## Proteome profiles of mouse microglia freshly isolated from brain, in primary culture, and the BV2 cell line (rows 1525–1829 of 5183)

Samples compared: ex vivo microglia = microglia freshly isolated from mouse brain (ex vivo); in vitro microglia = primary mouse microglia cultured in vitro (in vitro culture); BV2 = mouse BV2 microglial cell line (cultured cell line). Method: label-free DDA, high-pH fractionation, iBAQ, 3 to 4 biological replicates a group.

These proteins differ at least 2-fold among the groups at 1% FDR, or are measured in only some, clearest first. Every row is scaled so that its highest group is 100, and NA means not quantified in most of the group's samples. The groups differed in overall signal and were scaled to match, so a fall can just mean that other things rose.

Supt5h: ex vivo microglia = 100, in vitro microglia = 25, BV2 = 17; Bcat2: ex vivo microglia = 14, in vitro microglia = 33, BV2 = 100; Gsta3: ex vivo microglia = NA, in vitro microglia = 100, BV2 = 5; Tgtp1/Tgtp2: ex vivo microglia = 8, in vitro microglia = 100, BV2 = NA; Znf771: ex vivo microglia = 100, in vitro microglia = 10, BV2 = 12; Aggf1: ex vivo microglia = 100, in vitro microglia = 6, BV2 = 14; Ptcd3: ex vivo microglia = 9, in vitro microglia = 30, BV2 = 100; Tbc1d10a: ex vivo microglia = 18, in vitro microglia = 100, BV2 = 14; Pdlim4: ex vivo microglia = 70, in vitro microglia = 100, BV2 = 14; Lgals8: ex vivo microglia = 36, in vitro microglia = 100, BV2 = 12; Mga: ex vivo microglia = 100, in vitro microglia = NA, BV2 = 6; Smpdl3b: ex vivo microglia = 9, in vitro microglia = 26, BV2 = 100; Ndufc2: ex vivo microglia = 63, in vitro microglia = 11, BV2 = 100; Hnrnpu: ex vivo microglia = 100, in vitro microglia = 19, BV2 = 16; Nsmce1: ex vivo microglia = 100, in vitro microglia = 6, BV2 = 40; Tdrkh: ex vivo microglia = 10, in vitro microglia = 7, BV2 = 100; Ndufaf1: ex vivo microglia = 10, in vitro microglia = 40, BV2 = 100; Nfkb2: ex vivo microglia = 15, in vitro microglia = 100, BV2 = 32; Srsf10: ex vivo microglia = 100, in vitro microglia = 21, BV2 = 20; Taldo1: ex vivo microglia = 100, in vitro microglia = 70, BV2 = 20; Raver1: ex vivo microglia = 100, in vitro microglia = 19, BV2 = 31; Zc3h11a: ex vivo microglia = 100, in vitro microglia = 15, BV2 = 45; Hgsnat: ex vivo microglia = 9, in vitro microglia = 100, BV2 = 9; Dnttip2: ex vivo microglia = 100, in vitro microglia = 16, BV2 = 80; Kif21b: ex vivo microglia = 10, in vitro microglia = 100, BV2 = 81; Tfpt: ex vivo microglia = 100, in vitro microglia = NA, BV2 = 5; Mdc1: ex vivo microglia = 100, in vitro microglia = 7, BV2 = 41.
Rlf: ex vivo microglia = 100, in vitro microglia = NA, BV2 = 8; Trap1: ex vivo microglia = 13, in vitro microglia = 24, BV2 = 100; Nop2: ex vivo microglia = 60, in vitro microglia = 18, BV2 = 100; Lig3: ex vivo microglia = 100, in vitro microglia = 12, BV2 = 84; Gdap2: ex vivo microglia = 14, in vitro microglia = 75, BV2 = 100; Taf15: ex vivo microglia = 100, in vitro microglia = 18, BV2 = 15; Nono: ex vivo microglia = 100, in vitro microglia = 22, BV2 = 18; Fxn: ex vivo microglia = 7, in vitro microglia = NA, BV2 = 100; Plin2: ex vivo microglia = NA, in vitro microglia = 100, BV2 = 9; Sin3a: ex vivo microglia = 100, in vitro microglia = 25, BV2 = 15; Ubtf: ex vivo microglia = 100, in vitro microglia = 18, BV2 = 22; Coq8b: ex vivo microglia = 12, in vitro microglia = 100, BV2 = 69; Abca3: ex vivo microglia = 7, in vitro microglia = 59, BV2 = 100; Cd68: ex vivo microglia = 16, in vitro microglia = 100, BV2 = 23; Zyx: ex vivo microglia = 37, in vitro microglia = 100, BV2 = 17; P2rx7: ex vivo microglia = 100, in vitro microglia = 52, BV2 = 12; Fig4: ex vivo microglia = 12, in vitro microglia = 45, BV2 = 100; Milr1: ex vivo microglia = 8, in vitro microglia = 100, BV2 = 48; Pex12: ex vivo microglia = 14, in vitro microglia = 3, BV2 = 100; Nelfa: ex vivo microglia = 100, in vitro microglia = 25, BV2 = 15; Sart3: ex vivo microglia = 100, in vitro microglia = 24, BV2 = 18; Efemp1: ex vivo microglia = 25, in vitro microglia = 100, BV2 = 6; Rbm33: ex vivo microglia = 100, in vitro microglia = 8, BV2 = 22; Cnnm3: ex vivo microglia = 10, in vitro microglia = 100, BV2 = 18; Men1: ex vivo microglia = 100, in vitro microglia = 16, BV2 = 8; Tfdp1: ex vivo microglia = 68, in vitro microglia = 7, BV2 = 100; Txn2: ex vivo microglia = 9, in vitro microglia = NA, BV2 = 100.
Orc4: ex vivo microglia = 24, in vitro microglia = 7, BV2 = 100; Hspa12a: ex vivo microglia = 100, in vitro microglia = 5, BV2 = NA; Pno1: ex vivo microglia = 10, in vitro microglia = 5, BV2 = 100; Zhx1: ex vivo microglia = 100, in vitro microglia = NA, BV2 = 7; Phf14: ex vivo microglia = 100, in vitro microglia = 11, BV2 = 19; Acot7: ex vivo microglia = 13, in vitro microglia = 47, BV2 = 100; Bcl7b: ex vivo microglia = 100, in vitro microglia = 12, BV2 = 11; Bmp2k: ex vivo microglia = 48, in vitro microglia = 100, BV2 = 15; D17h6s53e: ex vivo microglia = 8, in vitro microglia = 88, BV2 = 100; Mta2: ex vivo microglia = 100, in vitro microglia = 19, BV2 = 20; Tma7: ex vivo microglia = 100, in vitro microglia = 21, BV2 = 17; Aldh3a2: ex vivo microglia = 100, in vitro microglia = 88, BV2 = 17; Ash2l: ex vivo microglia = 100, in vitro microglia = 14, BV2 = 24; Tasor: ex vivo microglia = 100, in vitro microglia = 12, BV2 = 46; Eed: ex vivo microglia = 100, in vitro microglia = 11, BV2 = 29; Mri1: ex vivo microglia = 24, in vitro microglia = 15, BV2 = 100; Arsb: ex vivo microglia = 93, in vitro microglia = 100, BV2 = 19; Fastkd5: ex vivo microglia = NA, in vitro microglia = 8, BV2 = 100; Exosc10: ex vivo microglia = 100, in vitro microglia = 17, BV2 = 47; Ing5: ex vivo microglia = 100, in vitro microglia = 44, BV2 = 6; Arid1a: ex vivo microglia = 100, in vitro microglia = 24, BV2 = 15; Wdr43: ex vivo microglia = 36, in vitro microglia = 14, BV2 = 100; Rbl1: ex vivo microglia = 9, in vitro microglia = NA, BV2 = 100; Mertk: ex vivo microglia = 36, in vitro microglia = 100, BV2 = 12; Atxn1l: ex vivo microglia = 100, in vitro microglia = 13, BV2 = 6; Tars2: ex vivo microglia = 17, in vitro microglia = 11, BV2 = 100; Slu7: ex vivo microglia = 100, in vitro microglia = 8, BV2 = 15.
Phgdh: ex vivo microglia = 48, in vitro microglia = 20, BV2 = 100; Pars2: ex vivo microglia = 18, in vitro microglia = 6, BV2 = 100; Tp53bp1: ex vivo microglia = 100, in vitro microglia = 14, BV2 = 49; Ep400: ex vivo microglia = 100, in vitro microglia = 8, BV2 = 14; Trim21: ex vivo microglia = 45, in vitro microglia = 100, BV2 = 11; Slc25a13: ex vivo microglia = 14, in vitro microglia = 43, BV2 = 100; Mrps34: ex vivo microglia = 11, in vitro microglia = 32, BV2 = 100; Tpp2: ex vivo microglia = 19, in vitro microglia = 84, BV2 = 100; Zfr: ex vivo microglia = 100, in vitro microglia = 14, BV2 = 19; Yme1l1: ex vivo microglia = 12, in vitro microglia = 30, BV2 = 100; Mad1l1: ex vivo microglia = 100, in vitro microglia = 14, BV2 = 29; Pld4: ex vivo microglia = 100, in vitro microglia = 26, BV2 = 13; Cdc42se2: ex vivo microglia = 7, in vitro microglia = 100, BV2 = 20; Anxa3: ex vivo microglia = 100, in vitro microglia = 66, BV2 = 20; Gpalpp1: ex vivo microglia = 100, in vitro microglia = 13, BV2 = 23; Hnrnpa0: ex vivo microglia = 100, in vitro microglia = 20, BV2 = 14; Scyl2: ex vivo microglia = 15, in vitro microglia = 100, BV2 = 88; Rfc4: ex vivo microglia = 54, in vitro microglia = 10, BV2 = 100; Ncam1: ex vivo microglia = 28, in vitro microglia = 100, BV2 = 7; Dcaf5: ex vivo microglia = 100, in vitro microglia = 8, BV2 = 17; Cers5: ex vivo microglia = 7, in vitro microglia = 36, BV2 = 100; Glmn: ex vivo microglia = 6, in vitro microglia = 35, BV2 = 100; Man1c1: ex vivo microglia = 100, in vitro microglia = 69, BV2 = 8; Aifm1: ex vivo microglia = 17, in vitro microglia = 27, BV2 = 100; Mrpl47: ex vivo microglia = 10, in vitro microglia = 31, BV2 = 100; Inppl1: ex vivo microglia = 16, in vitro microglia = 100, BV2 = 60; Ptprc: ex vivo microglia = 18, in vitro microglia = 100, BV2 = 36.
Mad2l1: ex vivo microglia = 55, in vitro microglia = 9, BV2 = 100; Oard1: ex vivo microglia = 100, in vitro microglia = 11, BV2 = 21; Palld: ex vivo microglia = 11, in vitro microglia = 100, BV2 = NA; Prep: ex vivo microglia = 19, in vitro microglia = 73, BV2 = 100; Pyroxd2: ex vivo microglia = 11, in vitro microglia = 12, BV2 = 100; Pin1: ex vivo microglia = 14, in vitro microglia = 63, BV2 = 100; Prdx4: ex vivo microglia = 13, in vitro microglia = 100, BV2 = 33; Lnx2: ex vivo microglia = NA, in vitro microglia = 5, BV2 = 100; Yy1: ex vivo microglia = 100, in vitro microglia = 12, BV2 = 13; Rbm38/Rbm24: ex vivo microglia = 12, in vitro microglia = NA, BV2 = 100; Arhgap21: ex vivo microglia = 4, in vitro microglia = 100, BV2 = 12; Hps6: ex vivo microglia = 12, in vitro microglia = 100, BV2 = 66; Cdc40: ex vivo microglia = 100, in vitro microglia = 9, BV2 = 40; Pnn: ex vivo microglia = 100, in vitro microglia = 17, BV2 = 34; Surf2: ex vivo microglia = 100, in vitro microglia = 9, BV2 = 84; Cabin1: ex vivo microglia = 100, in vitro microglia = 7, BV2 = 11; Bcas2: ex vivo microglia = 100, in vitro microglia = 9, BV2 = 37; Snrnp70: ex vivo microglia = 100, in vitro microglia = 21, BV2 = 19; Pnpt1: ex vivo microglia = 14, in vitro microglia = 57, BV2 = 100; Cd200r1: ex vivo microglia = NA, in vitro microglia = 100, BV2 = 5; Wdr7: ex vivo microglia = 11, in vitro microglia = 62, BV2 = 100; Isg20l2: ex vivo microglia = 100, in vitro microglia = 12, BV2 = 26; Dera: ex vivo microglia = 17, in vitro microglia = 100, BV2 = 100; Pop1: ex vivo microglia = 31, in vitro microglia = 13, BV2 = 100; Atp8b4: ex vivo microglia = 100, in vitro microglia = 52, BV2 = 6; Cox5b: ex vivo microglia = 55, in vitro microglia = 6, BV2 = 100; Rars1: ex vivo microglia = 18, in vitro microglia = 44, BV2 = 100.
Atp6v0d2: ex vivo microglia = NA, in vitro microglia = 9, BV2 = 100; Hmgb2: ex vivo microglia = 100, in vitro microglia = 15, BV2 = 53; Abcb1a: ex vivo microglia = 100, in vitro microglia = 35, BV2 = 13; Lars1: ex vivo microglia = 19, in vitro microglia = 54, BV2 = 100; Smad3: ex vivo microglia = 100, in vitro microglia = 23, BV2 = 14; Rps6ka1: ex vivo microglia = 100, in vitro microglia = 47, BV2 = 18; Matr3: ex vivo microglia = 100, in vitro microglia = 19, BV2 = 22; Tab3: ex vivo microglia = 6, in vitro microglia = 100, BV2 = 92; Ddx52: ex vivo microglia = 46, in vitro microglia = 14, BV2 = 100; Trrap: ex vivo microglia = 100, in vitro microglia = 14, BV2 = 15; Heatr1: ex vivo microglia = 55, in vitro microglia = 15, BV2 = 100; Ncoa6: ex vivo microglia = 100, in vitro microglia = 6, BV2 = 11; Pom121: ex vivo microglia = 100, in vitro microglia = 10, BV2 = 27; Ifih1: ex vivo microglia = 13, in vitro microglia = 100, BV2 = NA; Nme3: ex vivo microglia = 78, in vitro microglia = 100, BV2 = 10; Dalrd3: ex vivo microglia = 7, in vitro microglia = NA, BV2 = 100; Tra2b: ex vivo microglia = 100, in vitro microglia = 18, BV2 = 18; Ncbp2: ex vivo microglia = 100, in vitro microglia = 16, BV2 = 33; Nudcd2: ex vivo microglia = 26, in vitro microglia = 9, BV2 = 100; Lyrm7: ex vivo microglia = 9, in vitro microglia = 31, BV2 = 100; Wdr12: ex vivo microglia = 37, in vitro microglia = 14, BV2 = 100; Sfmbt1: ex vivo microglia = 100, in vitro microglia = 15, BV2 = 6; Btd: ex vivo microglia = 100, in vitro microglia = 79, BV2 = 8; Tspan14: ex vivo microglia = 35, in vitro microglia = 100, BV2 = 8; Sco2: ex vivo microglia = 10, in vitro microglia = 42, BV2 = 100; S100a11: ex vivo microglia = NA, in vitro microglia = 4, BV2 = 100; Cdk5rap2: ex vivo microglia = 100, in vitro microglia = 31, BV2 = 4.
Banp: ex vivo microglia = 100, in vitro microglia = 6, BV2 = 8; Cstf2: ex vivo microglia = 100, in vitro microglia = 17, BV2 = 19; Grn: ex vivo microglia = 100, in vitro microglia = 11, BV2 = 20; Rin2: ex vivo microglia = 99, in vitro microglia = 100, BV2 = 9; Akirin2: ex vivo microglia = 100, in vitro microglia = NA, BV2 = 9; Gtf2e2: ex vivo microglia = 58, in vitro microglia = 11, BV2 = 100; Ncstn: ex vivo microglia = 14, in vitro microglia = 100, BV2 = 50; Cdyl2: ex vivo microglia = 7, in vitro microglia = 100, BV2 = 7; Itm2c: ex vivo microglia = 46, in vitro microglia = 100, BV2 = 8; Zhx2: ex vivo microglia = 100, in vitro microglia = 8, BV2 = NA; Atp6v1e1: ex vivo microglia = 16, in vitro microglia = 100, BV2 = 87; Nxf1: ex vivo microglia = 100, in vitro microglia = 16, BV2 = 40; Pon2: ex vivo microglia = 28, in vitro microglia = 100, BV2 = 18; Xrcc1: ex vivo microglia = 100, in vitro microglia = 12, BV2 = 62; Mrm2: ex vivo microglia = 5, in vitro microglia = NA, BV2 = 100; Ripk1: ex vivo microglia = 15, in vitro microglia = 100, BV2 = 80; Ccar2: ex vivo microglia = 100, in vitro microglia = 22, BV2 = 21; Gar1: ex vivo microglia = 100, in vitro microglia = 10, BV2 = 26; Pdcd2: ex vivo microglia = 5, in vitro microglia = 11, BV2 = 100; Pold3: ex vivo microglia = 100, in vitro microglia = 10, BV2 = 87; Myef2: ex vivo microglia = 100, in vitro microglia = 16, BV2 = 40; Mical1: ex vivo microglia = 18, in vitro microglia = 100, BV2 = 56; Tfeb: ex vivo microglia = 100, in vitro microglia = 12, BV2 = 8; Adnp: ex vivo microglia = 100, in vitro microglia = 14, BV2 = 27; Sfswap: ex vivo microglia = 100, in vitro microglia = 12, BV2 = 19; Chmp1b1: ex vivo microglia = 100, in vitro microglia = 22, BV2 = 9; Fkbp3: ex vivo microglia = 16, in vitro microglia = 23, BV2 = 100.
Smc6: ex vivo microglia = 100, in vitro microglia = 9, BV2 = 33; Tbc1d15: ex vivo microglia = 15, in vitro microglia = 100, BV2 = 57; Grwd1: ex vivo microglia = 40, in vitro microglia = 13, BV2 = 100; Atp9b: ex vivo microglia = 11, in vitro microglia = 100, BV2 = 29; Atp6v1c1: ex vivo microglia = 16, in vitro microglia = 89, BV2 = 100; Daxx: ex vivo microglia = 100, in vitro microglia = 8, BV2 = 32; Orc2: ex vivo microglia = 27, in vitro microglia = 4, BV2 = 100; Nsd3: ex vivo microglia = 100, in vitro microglia = 14, BV2 = 12; Zbtb7a: ex vivo microglia = 100, in vitro microglia = 13, BV2 = 8; Tagln2: ex vivo microglia = 22, in vitro microglia = 83, BV2 = 100; Prdx5: ex vivo microglia = 52, in vitro microglia = 100, BV2 = 21; Plbd2: ex vivo microglia = 16, in vitro microglia = 100, BV2 = 25; Uqcc2: ex vivo microglia = 10, in vitro microglia = 29, BV2 = 100; Polr1e: ex vivo microglia = 66, in vitro microglia = 12, BV2 = 100; Prpf39: ex vivo microglia = 100, in vitro microglia = 13, BV2 = 10; Baz1b: ex vivo microglia = 100, in vitro microglia = 17, BV2 = 16; Tpp1: ex vivo microglia = 100, in vitro microglia = 50, BV2 = 18; Hsd11b1: ex vivo microglia = 100, in vitro microglia = 21, BV2 = 9; Zc3h13: ex vivo microglia = 100, in vitro microglia = 15, BV2 = 15; Spice1: ex vivo microglia = 100, in vitro microglia = NA, BV2 = 10; Srsf7: ex vivo microglia = 100, in vitro microglia = 25, BV2 = 20; Phf8: ex vivo microglia = 100, in vitro microglia = 7, BV2 = 15; Otulinl: ex vivo microglia = 100, in vitro microglia = 89, BV2 = 14; Igf1r: ex vivo microglia = 6, in vitro microglia = 73, BV2 = 100; Irak3: ex vivo microglia = 6, in vitro microglia = 100, BV2 = 14; Rtf2: ex vivo microglia = 100, in vitro microglia = 11, BV2 = 23; Mvb12b: ex vivo microglia = 100, in vitro microglia = 26, BV2 = 10.
L2hgdh: ex vivo microglia = 48, in vitro microglia = 10, BV2 = 100; Fat1: ex vivo microglia = NA, in vitro microglia = 100, BV2 = 6; Slc66a2: ex vivo microglia = NA, in vitro microglia = 100, BV2 = 5; Ahctf1: ex vivo microglia = 100, in vitro microglia = 15, BV2 = 38; Smarcal1: ex vivo microglia = 100, in vitro microglia = 13, BV2 = 15; Dapp1: ex vivo microglia = 100, in vitro microglia = 13, BV2 = 9; Tdp1: ex vivo microglia = 100, in vitro microglia = 8, BV2 = 47; Fkbp5: ex vivo microglia = 100, in vitro microglia = 40, BV2 = 16; Nvl: ex vivo microglia = 100, in vitro microglia = 15, BV2 = 61; Wdr83: ex vivo microglia = 100, in vitro microglia = 9, BV2 = 31; Sdsl: ex vivo microglia = 8, in vitro microglia = NA, BV2 = 100; Gnpnat1: ex vivo microglia = 12, in vitro microglia = 10, BV2 = 100; Nemp2: ex vivo microglia = 100, in vitro microglia = 9, BV2 = NA; Zkscan3: ex vivo microglia = 100, in vitro microglia = NA, BV2 = 6; Ilkap: ex vivo microglia = 100, in vitro microglia = 18, BV2 = 29; Fdft1: ex vivo microglia = 5, in vitro microglia = 100, BV2 = 47; Xpnpep1: ex vivo microglia = 18, in vitro microglia = 45, BV2 = 100; Smarcb1: ex vivo microglia = 100, in vitro microglia = 20, BV2 = 20; Drap1: ex vivo microglia = 100, in vitro microglia = 20, BV2 = 17; Utp11: ex vivo microglia = 82, in vitro microglia = 13, BV2 = 100; Plrg1: ex vivo microglia = 100, in vitro microglia = 20, BV2 = 27; Zmat2: ex vivo microglia = 100, in vitro microglia = 20, BV2 = 15; Kdm6a: ex vivo microglia = 100, in vitro microglia = 5, BV2 = 38; Isoc2a: ex vivo microglia = 70, in vitro microglia = 6, BV2 = 100; Hps4: ex vivo microglia = 100, in vitro microglia = 8, BV2 = 6; Rpia: ex vivo microglia = 15, in vitro microglia = 45, BV2 = 100; Znf280d: ex vivo microglia = 100, in vitro microglia = NA, BV2 = 8.
Nol7: ex vivo microglia = 89, in vitro microglia = 6, BV2 = 100; Rbm39: ex vivo microglia = 100, in vitro microglia = 18, BV2 = 38; Brd3: ex vivo microglia = 100, in vitro microglia = 13, BV2 = 13; Nelfe: ex vivo microglia = 100, in vitro microglia = 12, BV2 = 29; Noc2l: ex vivo microglia = 56, in vitro microglia = 14, BV2 = 100; Rcn3: ex vivo microglia = NA, in vitro microglia = 100, BV2 = 6; Smc5: ex vivo microglia = 100, in vitro microglia = 5, BV2 = 32; Apba1: ex vivo microglia = 54, in vitro microglia = 100, BV2 = 8; Scyl1: ex vivo microglia = 18, in vitro microglia = 87, BV2 = 100; Cr1l: ex vivo microglia = 20, in vitro microglia = 100, BV2 = 12; Sirt5: ex vivo microglia = 12, in vitro microglia = 8, BV2 = 100; Rnf40: ex vivo microglia = 100, in vitro microglia = 18, BV2 = 20; Slc7a8: ex vivo microglia = 32, in vitro microglia = 100, BV2 = 18; Psmf1: ex vivo microglia = 50, in vitro microglia = 6, BV2 = 100; Fyttd1: ex vivo microglia = 100, in vitro microglia = 18, BV2 = 21; Cdk11b: ex vivo microglia = 100, in vitro microglia = 20, BV2 = 28; Tspan7: ex vivo microglia = 100, in vitro microglia = 26, BV2 = 10; Impa1: ex vivo microglia = 100, in vitro microglia = 44, BV2 = 19; Ksr1: ex vivo microglia = 100, in vitro microglia = 9, BV2 = 8; Paxip1: ex vivo microglia = 100, in vitro microglia = 8, BV2 = 32; Cttn: ex vivo microglia = 16, in vitro microglia = 100, BV2 = NA; Tmem219: ex vivo microglia = 100, in vitro microglia = 79, BV2 = 9; Hmgxb4: ex vivo microglia = 100, in vitro microglia = NA, BV2 = 9; Mrpl18: ex vivo microglia = 19, in vitro microglia = 9, BV2 = 100; Dmap1: ex vivo microglia = 100, in vitro microglia = 14, BV2 = 14; Fmnl1: ex vivo microglia = 26, in vitro microglia = 100, BV2 = 21; Znf574: ex vivo microglia = 100, in vitro microglia = NA, BV2 = 5.
Ascc2: ex vivo microglia = 6, in vitro microglia = 100, BV2 = 77; Plod3: ex vivo microglia = 16, in vitro microglia = 100, BV2 = 43; Ranbp3: ex vivo microglia = 100, in vitro microglia = 22, BV2 = 41; Ndufaf3: ex vivo microglia = 27, in vitro microglia = 12, BV2 = 100; Smarcc1: ex vivo microglia = 100, in vitro microglia = 18, BV2 = 75; Pdlim2: ex vivo microglia = 9, in vitro microglia = 100, BV2 = 53; Dffb: ex vivo microglia = 100, in vitro microglia = 15, BV2 = 9; Knop1: ex vivo microglia = 8, in vitro microglia = NA, BV2 = 100; Tk2: ex vivo microglia = 100, in vitro microglia = 26, BV2 = 6; Abcb1b: ex vivo microglia = 11, in vitro microglia = 100, BV2 = 88; Dus3l: ex vivo microglia = 100, in vitro microglia = 15, BV2 = 36; Hdac5: ex vivo microglia = 100, in vitro microglia = 44, BV2 = 12; Fpgs: ex vivo microglia = 6, in vitro microglia = NA, BV2 = 100; Gabpb1: ex vivo microglia = 100, in vitro microglia = 6, BV2 = 12; Rtf1: ex vivo microglia = 100, in vitro microglia = 15, BV2 = 28; Ahsa1: ex vivo microglia = 16, in vitro microglia = 30, BV2 = 100; Hnrnph1: ex vivo microglia = 100, in vitro microglia = 27, BV2 = 22; Zwint: ex vivo microglia = 6, in vitro microglia = 56, BV2 = 100; Snx24: ex vivo microglia = 8, in vitro microglia = 55, BV2 = 100; Atrx: ex vivo microglia = 100, in vitro microglia = 17, BV2 = 31; Nif3l1: ex vivo microglia = 15, in vitro microglia = 44, BV2 = 100; Fnbp4: ex vivo microglia = 100, in vitro microglia = 13, BV2 = 46; Lrrc39: ex vivo microglia = 100, in vitro microglia = NA, BV2 = 4; Ttc21b: ex vivo microglia = NA, in vitro microglia = 5, BV2 = 100; Zc3hc1: ex vivo microglia = 100, in vitro microglia = 13, BV2 = 53; Nostrin: ex vivo microglia = 5, in vitro microglia = NA, BV2 = 100; Gsta4: ex vivo microglia = 11, in vitro microglia = 100, BV2 = NA.
Eif2ak3: ex vivo microglia = 8, in vitro microglia = NA, BV2 = 100; Pecr: ex vivo microglia = 100, in vitro microglia = 18, BV2 = 34; Angptl3: ex vivo microglia = NA, in vitro microglia = 100, BV2 = 4; Ppic: ex vivo microglia = NA, in vitro microglia = 19, BV2 = 100; Kmt2d: ex vivo microglia = 100, in vitro microglia = 8, BV2 = 31; Ess2: ex vivo microglia = 100, in vitro microglia = 9, BV2 = 21; Taf6l: ex vivo microglia = 100, in vitro microglia = 7, BV2 = 70; Trex1: ex vivo microglia = 38, in vitro microglia = 100, BV2 = 10.